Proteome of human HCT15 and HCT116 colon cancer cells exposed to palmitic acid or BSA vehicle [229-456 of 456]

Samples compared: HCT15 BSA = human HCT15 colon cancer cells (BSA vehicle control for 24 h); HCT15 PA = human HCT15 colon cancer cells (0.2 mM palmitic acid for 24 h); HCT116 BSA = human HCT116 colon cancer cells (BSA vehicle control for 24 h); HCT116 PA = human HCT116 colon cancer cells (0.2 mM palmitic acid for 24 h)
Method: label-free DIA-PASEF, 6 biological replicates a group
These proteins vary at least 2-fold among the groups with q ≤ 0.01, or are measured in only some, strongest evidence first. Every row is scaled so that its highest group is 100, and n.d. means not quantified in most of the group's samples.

gene	HCT15 BSA	HCT15 PA	HCT116 BSA	HCT116 PA
COX15	43	41	99	100
VAT1	44	46	100	99
ADSS2	50	50	99	100
GLS	89	100	46	52
CHDH	92	100	41	42
ARHGAP35	96	100	48	49
ACBD5	100	90	43	46
UFD1	48	48	97	100
ARRB2	37	39	100	95
SPTBN1	100	88	46	47
ARAP1	100	94	44	40
CTSZ	44	41	97	100
ERAL1	51	50	96	100
AARS2	98	100	47	48
NUDT19	100	99	48	52
HTATIP2	100	98	47	49
C11orf54	93	100	30	35
SPINT2	100	90	45	49
THOC1	95	100	49	51
DPY19L1	51	42	100	94
UAP1	48	51	98	100
FKBP8	100	91	51	45
PDIA3	96	100	49	53
HLA-C	52	49	100	99
MTHFD1L	49	52	98	100
SLC25A4	100	95	52	48
MAP2K7	37	35	100	96
AARS1	50	61	95	100
NME3	49	46	96	100
ZNF598	99	100	47	49
LMAN1	100	100	49	51
DPYSL3	98	100	47	48
ANXA3	46	51	93	100
ERP44	96	100	46	48
PRKCI	100	99	44	46
PACSIN3	52	48	95	100
PROSER2	100	93	38	39
CIRBP	45	44	100	86
USP3	38	35	100	93
GNE	99	100	48	43
ASNS	40	60	88	100
PREP	43	43	93	100
NSFL1C	42	44	98	100
ARHGEF5	100	94	42	38
PYCR2	50	48	92	100
TRMT10A	89	100	40	42
ARHGAP12	34	39	100	88
PPP2R1B	100	98	47	52
CARS1	49	65	95	100
TXNDC9	98	100	39	42
UBLCP1	46	49	97	100
PROCR	47	39	100	98
TPP2	96	100	49	50
UBE2S	49	46	90	100
GTF2F2	47	49	95	100
HEXA	94	100	49	49
CHMP1A	50	43	94	100
TCEA1	49	51	93	100
IDI1	93	100	45	49
GTF2F1	50	47	93	100
EHD2	46	45	100	93
CARHSP1	79	100	42	40
OCLN	100	100	48	49
DHCR7	100	100	50	52
DDAH1	99	100	35	40
NAT10	43	36	100	86
SEC16A	89	100	47	44
BID	98	100	49	49
RAB12	46	42	93	100
TMEM192	100	91	43	44
ADD1	100	88	49	49
SPIN1	51	43	100	90
NT5DC1	47	46	100	97
ITGB4	48	47	100	93
PPL	100	82	39	40
MTHFD2	45	48	82	100
TMEM70	51	48	92	100
RAD23A	45	49	92	100
BET1L	70	40	100	83
AFDN	100	96	50	50
TFCP2	51	48	100	97
NAB2	92	100	47	49
SERPINB1	95	100	47	44
TRIM47	43	41	100	100
PEX5	46	55	96	100
PIP4K2A	51	47	94	100
P4HA1	100	90	47	48
GLA	100	99	50	59
TIA1	100	92	49	42
ACSF3	41	44	100	94
ALG9	94	100	45	52
KRT19	40	37	96	100
TNS4	94	100	39	38
DHX32	50	48	100	89
EBP	97	100	44	44
BLVRB	42	47	100	98
SEC24D	90	100	49	55
CHORDC1	51	47	98	100
LAMP2	89	100	36	46
ADD3	100	94	49	46
GLOD4	48	50	100	100
DAGLB	91	100	47	52
CAMSAP3	93	100	53	48
PSAP	36	44	100	96
RNASEH2B	97	100	48	52
TMX2	100	71	55	47
KIF14	55	38	100	83
NEDD4	100	100	47	50
GPATCH11	100	94	41	46
BIN1	100	95	42	46
UBE2T	51	48	91	100
SPRYD4	94	100	48	52
CSRP2	48	44	100	100
SCAF4	99	100	48	45
NQO1	89	100	49	49
BICD2	51	49	94	100
FDPS	96	100	48	51
RP2	100	85	51	42
PACS1	47	52	96	100
PLIN3	47	54	92	100
IVNS1ABP	99	100	54	49
TOR1A	99	100	50	57
SCD	44	49	79	100
PDCD4	74	100	43	38
PLPBP	48	49	87	100
MRPL43	48	51	96	100
MVK	94	100	44	46
NUP214	100	88	51	48
L2HGDH	55	50	100	96
MIOS	91	100	47	46
THNSL1	99	100	46	49
COX7A2	56	50	96	100
HSDL1	46	48	98	100
ECD	100	91	45	52
TRIP11	97	100	48	50
APOBEC3B	100	98	43	40
EMG1	47	43	100	92
COIL	49	35	100	78
RPA3	49	52	100	93
RIPK2	50	49	100	100
PELP1	100	93	54	47
HMGN2	100	96	46	35
WASHC4	100	99	50	49
SELENON	54	50	100	100
TEX10	100	84	48	44
HMGA1	44	46	100	72
PALS1	100	92	46	57
PLCG2	47	49	97	100
NUP85	52	45	100	91
MTERF3	50	53	91	100
NUDT2	44	45	94	100
MISP	100	80	38	33
CLDN3	96	100	46	51
UHRF1	50	47	100	95
NEIL2	51	46	88	100
PODXL	100	95	51	47
MRPS30	49	58	86	100
PTBP3	100	100	58	48
SLC25A32	50	42	75	100
AVL9	43	41	100	96
HSDL2	87	100	50	59
MRPS21	50	54	100	95
LLPH	57	50	100	91
GEN1	100	92	48	57
JAK1	100	88	52	46
SMPDL3B	100	81	52	45
TRIO	47	41	84	100
ERF	50	45	100	100
MST1R	96	100	56	48
NAGA	99	100	54	49
PLEK2	49	44	85	100
GGCX	100	82	59	49
GNAI2	57	39	100	82
KRR1	46	41	100	80
SIL1	100	84	48	52
CD63	91	100	47	55
CPNE2	47	57	100	98
MSMO1	100	71	48	48
USP34	48	57	97	100
CREBBP	49	49	97	100
FLOT1	100	80	52	46
PAPSS2	47	42	100	98
NEDD8	45	58	100	100
MEAK7	100	87	53	50
WDR12	44	47	100	82
TTC38	52	48	97	100
ADNP	53	47	100	82
NR2F6	100	99	43	63
CBX1	43	39	100	98
TPM1	97	100	58	41
ADI1	100	86	49	46
MALSU1	45	55	86	100
EAPP	53	40	100	89
LMNB2	66	48	100	92
MYO1D	100	97	57	47
GAMT	43	49	100	79
CCDC137	55	45	100	89
PDCD11	48	41	100	74
PRDX5	49	58	91	100
MFF	59	49	100	89
BOP1	43	47	100	77
DCAF13	44	43	100	88
PTRHD1	91	100	48	54
WDR3	50	48	100	84
PWP1	47	50	98	100
GYG1	45	72	100	97
MEF2D	48	50	95	100
ZBTB21	46	52	84	100
BMS1	55	48	100	84
MYO18A	98	100	63	48
MYO5B	99	100	57	46
TRIM24	100	76	57	45
DSG2	72	48	100	78
RCL1	53	50	100	79
RPF1	43	43	100	74
RNF170	100	78	72	49
DDX39A	59	49	100	84
RAI14	49	52	100	74
RBM12B	51	38	100	81
MLF2	60	50	100	97
NOL10	51	41	100	68
TTC17	100	92	44	42
FTSJ3	49	46	100	68
NGDN	48	50	100	82
STAT2	100	98	59	45
UTP18	49	50	100	77
RPS19BP1	68	47	100	75
HOMER3	69	50	72	100